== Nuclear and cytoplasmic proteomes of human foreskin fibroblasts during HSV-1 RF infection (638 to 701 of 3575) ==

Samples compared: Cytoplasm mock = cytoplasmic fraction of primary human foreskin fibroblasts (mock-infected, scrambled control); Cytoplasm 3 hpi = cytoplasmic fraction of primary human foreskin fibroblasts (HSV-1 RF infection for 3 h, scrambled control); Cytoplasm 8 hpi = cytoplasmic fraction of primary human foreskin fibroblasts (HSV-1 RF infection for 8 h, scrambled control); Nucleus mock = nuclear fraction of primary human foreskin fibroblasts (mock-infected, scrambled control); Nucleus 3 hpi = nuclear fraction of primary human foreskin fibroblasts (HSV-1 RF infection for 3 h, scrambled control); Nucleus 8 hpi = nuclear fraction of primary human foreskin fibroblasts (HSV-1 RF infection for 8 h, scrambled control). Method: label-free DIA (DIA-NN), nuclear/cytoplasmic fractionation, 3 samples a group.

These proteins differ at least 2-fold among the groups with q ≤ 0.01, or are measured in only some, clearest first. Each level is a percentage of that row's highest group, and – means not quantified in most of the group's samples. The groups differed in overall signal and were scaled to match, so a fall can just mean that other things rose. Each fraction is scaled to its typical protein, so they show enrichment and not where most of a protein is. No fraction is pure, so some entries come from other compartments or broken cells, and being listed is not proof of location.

Anaphase-promoting complex subunit 1 (ANAPC1) [Q9H1A4]: Cytoplasm mock = 13, Cytoplasm 3 hpi = 10, Cytoplasm 8 hpi = 15, Nucleus mock = 82, Nucleus 3 hpi = 100, Nucleus 8 hpi = 41; Putative small nuclear ribonucleoprotein G-like protein 15 (SNRPGP15/SNRPG) [A8MWD9]: Cytoplasm mock = 11, Cytoplasm 3 hpi = 12, Cytoplasm 8 hpi = 18, Nucleus mock = 100, Nucleus 3 hpi = 94, Nucleus 8 hpi = 44; ADP-sugar pyrophosphatase (NUDT5) [Q9UKK9]: Cytoplasm mock = 90, Cytoplasm 3 hpi = 100, Cytoplasm 8 hpi = 88, Nucleus mock = 9, Nucleus 3 hpi = –, Nucleus 8 hpi = 14; Ribosome biogenesis protein SLX9 homolog (SLX9) [Q9NSI2]: Cytoplasm mock = 5, Cytoplasm 3 hpi = 7, Cytoplasm 8 hpi = 15, Nucleus mock = 100, Nucleus 3 hpi = 87, Nucleus 8 hpi = 48; Mediator of RNA polymerase II transcription subunit 24 (MED24) [O75448]: Cytoplasm mock = 6, Cytoplasm 3 hpi = –, Cytoplasm 8 hpi = 12, Nucleus mock = 81, Nucleus 3 hpi = 100, Nucleus 8 hpi = 66; Probable ATP-dependent RNA helicase DHX37 (DHX37) [Q8IY37]: Cytoplasm mock = 8, Cytoplasm 3 hpi = 10, Cytoplasm 8 hpi = 15, Nucleus mock = 88, Nucleus 3 hpi = 100, Nucleus 8 hpi = 49; Peptidyl-prolyl cis-trans isomerase FKBP10 (FKBP10) [Q96AY3]: Cytoplasm mock = 100, Cytoplasm 3 hpi = 97, Cytoplasm 8 hpi = 94, Nucleus mock = 10, Nucleus 3 hpi = 7, Nucleus 8 hpi = 12; Regulation of nuclear pre-mRNA domain-containing protein 2 (RPRD2) [Q5VT52]: Cytoplasm mock = 10, Cytoplasm 3 hpi = 6, Cytoplasm 8 hpi = 10, Nucleus mock = 93, Nucleus 3 hpi = 100, Nucleus 8 hpi = 41; Glutathione S-transferase kappa 1 (GSTK1) [Q9Y2Q3]: Cytoplasm mock = 100, Cytoplasm 3 hpi = 98, Cytoplasm 8 hpi = 100, Nucleus mock = 6, Nucleus 3 hpi = 9, Nucleus 8 hpi = 10; Src substrate cortactin (CTTN) [Q14247]: Cytoplasm mock = 15, Cytoplasm 3 hpi = 14, Cytoplasm 8 hpi = 11, Nucleus mock = 51, Nucleus 3 hpi = 77, Nucleus 8 hpi = 100; UV excision repair protein RAD23 homolog A (RAD23A) [P54725]: Cytoplasm mock = 82, Cytoplasm 3 hpi = 100, Cytoplasm 8 hpi = 72, Nucleus mock = 7, Nucleus 3 hpi = –, Nucleus 8 hpi = –; DCN1-like protein 3 (DCUN1D3) [Q8IWE4]: Cytoplasm mock = 12, Cytoplasm 3 hpi = 8, Cytoplasm 8 hpi = 10, Nucleus mock = 97, Nucleus 3 hpi = 94, Nucleus 8 hpi = 100; T-complex protein 1 subunit delta (CCT4) [P50991]: Cytoplasm mock = 89, Cytoplasm 3 hpi = 96, Cytoplasm 8 hpi = 100, Nucleus mock = 21, Nucleus 3 hpi = 20, Nucleus 8 hpi = 14; Heme-binding protein 2 (HEBP2) [Q9Y5Z4]: Cytoplasm mock = 82, Cytoplasm 3 hpi = 100, Cytoplasm 8 hpi = 76, Nucleus mock = 5, Nucleus 3 hpi = –, Nucleus 8 hpi = –; Elongation factor 1-alpha 2 (EEF1A2) [Q05639]: Cytoplasm mock = 100, Cytoplasm 3 hpi = 80, Cytoplasm 8 hpi = 100, Nucleus mock = 9, Nucleus 3 hpi = 11, Nucleus 8 hpi = 13; Nuclear cap-binding protein subunit 2 (NCBP2) [P52298]: Cytoplasm mock = 8, Cytoplasm 3 hpi = 10, Cytoplasm 8 hpi = 10, Nucleus mock = 70, Nucleus 3 hpi = 75, Nucleus 8 hpi = 100; La-related protein 7 (LARP7) [Q4G0J3]: Cytoplasm mock = 11, Cytoplasm 3 hpi = 15, Cytoplasm 8 hpi = 18, Nucleus mock = 100, Nucleus 3 hpi = 88, Nucleus 8 hpi = 39; Inorganic pyrophosphatase 2, mitochondrial (PPA2) [Q9H2U2]: Cytoplasm mock = 94, Cytoplasm 3 hpi = 100, Cytoplasm 8 hpi = 100, Nucleus mock = 6, Nucleus 3 hpi = –, Nucleus 8 hpi = 6; DNA replication licensing factor MCM4 (MCM4) [P33991]: Cytoplasm mock = 15, Cytoplasm 3 hpi = 14, Cytoplasm 8 hpi = 17, Nucleus mock = 71, Nucleus 3 hpi = 80, Nucleus 8 hpi = 100; Utrophin (UTRN) [P46939]: Cytoplasm mock = 14, Cytoplasm 3 hpi = 15, Cytoplasm 8 hpi = 15, Nucleus mock = 97, Nucleus 3 hpi = 90, Nucleus 8 hpi = 100.
Serine/threonine-protein phosphatase 2A activator (PTPA) [Q15257]: Cytoplasm mock = 93, Cytoplasm 3 hpi = 89, Cytoplasm 8 hpi = 100, Nucleus mock = 4, Nucleus 3 hpi = 6, Nucleus 8 hpi = 12; Four and a half LIM domains protein 1 (FHL1) [Q13642]: Cytoplasm mock = 94, Cytoplasm 3 hpi = 88, Cytoplasm 8 hpi = 100, Nucleus mock = 14, Nucleus 3 hpi = 13, Nucleus 8 hpi = 15; Coatomer subunit gamma-1 (COPG1) [Q9Y678]: Cytoplasm mock = 93, Cytoplasm 3 hpi = 90, Cytoplasm 8 hpi = 100, Nucleus mock = 12, Nucleus 3 hpi = 14, Nucleus 8 hpi = 14; DNA replication licensing factor MCM5 (MCM5) [P33992]: Cytoplasm mock = 15, Cytoplasm 3 hpi = 13, Cytoplasm 8 hpi = 15, Nucleus mock = 76, Nucleus 3 hpi = 86, Nucleus 8 hpi = 100; Septin-7 (SEPTIN7) [Q16181]: Cytoplasm mock = 94, Cytoplasm 3 hpi = 100, Cytoplasm 8 hpi = 93, Nucleus mock = 11, Nucleus 3 hpi = 10, Nucleus 8 hpi = 13; Serine--tRNA ligase, cytoplasmic (SARS1) [P49591]: Cytoplasm mock = 94, Cytoplasm 3 hpi = 100, Cytoplasm 8 hpi = 97, Nucleus mock = 9, Nucleus 3 hpi = 10, Nucleus 8 hpi = 14; Polypeptide N-acetylgalactosaminyltransferase 2 (GALNT2) [Q10471]: Cytoplasm mock = 16, Cytoplasm 3 hpi = 17, Cytoplasm 8 hpi = 20, Nucleus mock = 100, Nucleus 3 hpi = 96, Nucleus 8 hpi = 92; Ribosyldihydronicotinamide dehydrogenase [quinone] (NQO2) [P16083]: Cytoplasm mock = 98, Cytoplasm 3 hpi = 99, Cytoplasm 8 hpi = 100, Nucleus mock = –, Nucleus 3 hpi = –, Nucleus 8 hpi = 4; 3-ketoacyl-CoA thiolase, mitochondrial (ACAA2) [P42765]: Cytoplasm mock = 97, Cytoplasm 3 hpi = 99, Cytoplasm 8 hpi = 100, Nucleus mock = 19, Nucleus 3 hpi = 14, Nucleus 8 hpi = 8; RNA-binding protein 4B (RBM4B/RBM4) [Q9BQ04]: Cytoplasm mock = 16, Cytoplasm 3 hpi = 14, Cytoplasm 8 hpi = 14, Nucleus mock = 86, Nucleus 3 hpi = 100, Nucleus 8 hpi = 89; Inosine-5'-monophosphate dehydrogenase 2 (IMPDH2) [P12268]: Cytoplasm mock = 97, Cytoplasm 3 hpi = 100, Cytoplasm 8 hpi = 99, Nucleus mock = 13, Nucleus 3 hpi = 13, Nucleus 8 hpi = 17; T-complex protein 1 subunit beta (CCT2) [P78371]: Cytoplasm mock = 91, Cytoplasm 3 hpi = 100, Cytoplasm 8 hpi = 98, Nucleus mock = 23, Nucleus 3 hpi = 21, Nucleus 8 hpi = 15; Protein transport protein Sec23A (SEC23A) [Q15436]: Cytoplasm mock = 100, Cytoplasm 3 hpi = 90, Cytoplasm 8 hpi = 99, Nucleus mock = 13, Nucleus 3 hpi = 13, Nucleus 8 hpi = 13; Synaptic vesicle membrane protein VAT-1 homolog (VAT1) [Q99536]: Cytoplasm mock = 93, Cytoplasm 3 hpi = 100, Cytoplasm 8 hpi = 90, Nucleus mock = 7, Nucleus 3 hpi = 10, Nucleus 8 hpi = 14; Dynein axonemal assembly factor 5 (DNAAF5) [Q86Y56]: Cytoplasm mock = 7, Cytoplasm 3 hpi = 6, Cytoplasm 8 hpi = 7, Nucleus mock = –, Nucleus 3 hpi = 6, Nucleus 8 hpi = 100; Transmembrane protein 231 (TMEM231) [Q9H6L2]: Cytoplasm mock = 11, Cytoplasm 3 hpi = 8, Cytoplasm 8 hpi = 14, Nucleus mock = 76, Nucleus 3 hpi = 100, Nucleus 8 hpi = 100; Transcription factor p65 (RELA) [Q04206]: Cytoplasm mock = 79, Cytoplasm 3 hpi = 76, Cytoplasm 8 hpi = 66, Nucleus mock = 7, Nucleus 3 hpi = 14, Nucleus 8 hpi = 100; Biliverdin reductase A (BLVRA) [P53004]: Cytoplasm mock = 91, Cytoplasm 3 hpi = 87, Cytoplasm 8 hpi = 100, Nucleus mock = 7, Nucleus 3 hpi = 7, Nucleus 8 hpi = 6; Peripheral plasma membrane protein CASK (CASK) [O14936]: Cytoplasm mock = 14, Cytoplasm 3 hpi = 15, Cytoplasm 8 hpi = 14, Nucleus mock = 100, Nucleus 3 hpi = 95, Nucleus 8 hpi = 100; RNA-binding protein 42 (RBM42) [Q9BTD8]: Cytoplasm mock = 11, Cytoplasm 3 hpi = 9, Cytoplasm 8 hpi = 17, Nucleus mock = 97, Nucleus 3 hpi = 100, Nucleus 8 hpi = 54.
Hsc70-interacting protein (ST13/ST13P4) [P50502]: Cytoplasm mock = 95, Cytoplasm 3 hpi = 100, Cytoplasm 8 hpi = 98, Nucleus mock = 14, Nucleus 3 hpi = 15, Nucleus 8 hpi = 20; Actin-related protein 2/3 complex subunit 2 (ARPC2) [O15144]: Cytoplasm mock = 14, Cytoplasm 3 hpi = 13, Cytoplasm 8 hpi = 13, Nucleus mock = 40, Nucleus 3 hpi = 75, Nucleus 8 hpi = 100; Treacle protein (TCOF1) [Q13428]: Cytoplasm mock = 15, Cytoplasm 3 hpi = 16, Cytoplasm 8 hpi = 17, Nucleus mock = 100, Nucleus 3 hpi = 94, Nucleus 8 hpi = 75; Arf-GAP with Rho-GAP domain, ANK repeat and PH domain-containing protein 1 (ARAP1) [Q96P48]: Cytoplasm mock = 95, Cytoplasm 3 hpi = 92, Cytoplasm 8 hpi = 100, Nucleus mock = 12, Nucleus 3 hpi = 14, Nucleus 8 hpi = 14; Nuclear autoantigen Sp-100 (SP100) [P23497]: Cytoplasm mock = 7, Cytoplasm 3 hpi = 8, Cytoplasm 8 hpi = 9, Nucleus mock = 97, Nucleus 3 hpi = 100, Nucleus 8 hpi = 65; Suppressor of SWI4 1 homolog (PPAN) [Q9NQ55]: Cytoplasm mock = –, Cytoplasm 3 hpi = –, Cytoplasm 8 hpi = 4, Nucleus mock = 100, Nucleus 3 hpi = 100, Nucleus 8 hpi = 68; DNA-directed RNA polymerase II subunit RPB3 (POLR2C) [P19387]: Cytoplasm mock = 15, Cytoplasm 3 hpi = 16, Cytoplasm 8 hpi = 14, Nucleus mock = 100, Nucleus 3 hpi = 79, Nucleus 8 hpi = 92; Mannosyl-oligosaccharide 1,2-alpha-mannosidase IB (MAN1A2) [O60476]: Cytoplasm mock = 13, Cytoplasm 3 hpi = 16, Cytoplasm 8 hpi = 17, Nucleus mock = 100, Nucleus 3 hpi = 84, Nucleus 8 hpi = 80; Acetyl-CoA acetyltransferase, cytosolic (ACAT2) [Q9BWD1]: Cytoplasm mock = 97, Cytoplasm 3 hpi = 98, Cytoplasm 8 hpi = 100, Nucleus mock = 11, Nucleus 3 hpi = 12, Nucleus 8 hpi = 12; DNA replication licensing factor MCM3 (MCM3) [P25205]: Cytoplasm mock = 16, Cytoplasm 3 hpi = 17, Cytoplasm 8 hpi = 17, Nucleus mock = 69, Nucleus 3 hpi = 79, Nucleus 8 hpi = 100; Calpain-2 catalytic subunit (CAPN2) [P17655]: Cytoplasm mock = 100, Cytoplasm 3 hpi = 100, Cytoplasm 8 hpi = 92, Nucleus mock = 11, Nucleus 3 hpi = 13, Nucleus 8 hpi = 16; Peroxiredoxin-5, mitochondrial (PRDX5) [P30044]: Cytoplasm mock = 84, Cytoplasm 3 hpi = 100, Cytoplasm 8 hpi = 82, Nucleus mock = 10, Nucleus 3 hpi = 12, Nucleus 8 hpi = 12; AT-rich interactive domain-containing protein 5B (ARID5B) [Q14865]: Cytoplasm mock = 8, Cytoplasm 3 hpi = –, Cytoplasm 8 hpi = –, Nucleus mock = 100, Nucleus 3 hpi = 90, Nucleus 8 hpi = 42; DNA-directed RNA polymerase II subunit RPB2 (POLR2B) [P30876]: Cytoplasm mock = 16, Cytoplasm 3 hpi = 17, Cytoplasm 8 hpi = 14, Nucleus mock = 100, Nucleus 3 hpi = 94, Nucleus 8 hpi = 93; Pumilio homolog 3 (PUM3) [Q15397]: Cytoplasm mock = 5, Cytoplasm 3 hpi = –, Cytoplasm 8 hpi = 4, Nucleus mock = 96, Nucleus 3 hpi = 100, Nucleus 8 hpi = 69; Unconventional myosin-VI (MYO6) [Q9UM54]: Cytoplasm mock = 17, Cytoplasm 3 hpi = 17, Cytoplasm 8 hpi = 20, Nucleus mock = 92, Nucleus 3 hpi = 96, Nucleus 8 hpi = 100; SURP and G-patch domain-containing protein 2 (SUGP2) [Q8IX01]: Cytoplasm mock = –, Cytoplasm 3 hpi = –, Cytoplasm 8 hpi = 6, Nucleus mock = 100, Nucleus 3 hpi = 93, Nucleus 8 hpi = 38; PHD finger protein 3 (PHF3) [Q92576]: Cytoplasm mock = –, Cytoplasm 3 hpi = 5, Cytoplasm 8 hpi = –, Nucleus mock = 100, Nucleus 3 hpi = 83, Nucleus 8 hpi = 61; DNA replication licensing factor MCM7 (MCM7) [P33993]: Cytoplasm mock = 15, Cytoplasm 3 hpi = 14, Cytoplasm 8 hpi = 18, Nucleus mock = 70, Nucleus 3 hpi = 77, Nucleus 8 hpi = 100; Growth factor receptor-bound protein 2 (GRB2) [P62993]: Cytoplasm mock = 57, Cytoplasm 3 hpi = 53, Cytoplasm 8 hpi = 47, Nucleus mock = 6, Nucleus 3 hpi = 56, Nucleus 8 hpi = 100.
PDZ and LIM domain protein 5 (PDLIM5) [Q96HC4]: Cytoplasm mock = 94, Cytoplasm 3 hpi = 89, Cytoplasm 8 hpi = 100, Nucleus mock = 11, Nucleus 3 hpi = 11, Nucleus 8 hpi = 13; Reticulocalbin-3 (RCN3) [Q96D15]: Cytoplasm mock = 97, Cytoplasm 3 hpi = 100, Cytoplasm 8 hpi = 85, Nucleus mock = 15, Nucleus 3 hpi = 9, Nucleus 8 hpi = 13; Mediator of RNA polymerase II transcription subunit 25 (MED25) [Q71SY5]: Cytoplasm mock = 15, Cytoplasm 3 hpi = –, Cytoplasm 8 hpi = 8, Nucleus mock = 75, Nucleus 3 hpi = 100, Nucleus 8 hpi = 69; TAR DNA-binding protein 43 (TARDBP) [Q13148]: Cytoplasm mock = 14, Cytoplasm 3 hpi = 13, Cytoplasm 8 hpi = 16, Nucleus mock = 97, Nucleus 3 hpi = 100, Nucleus 8 hpi = 70.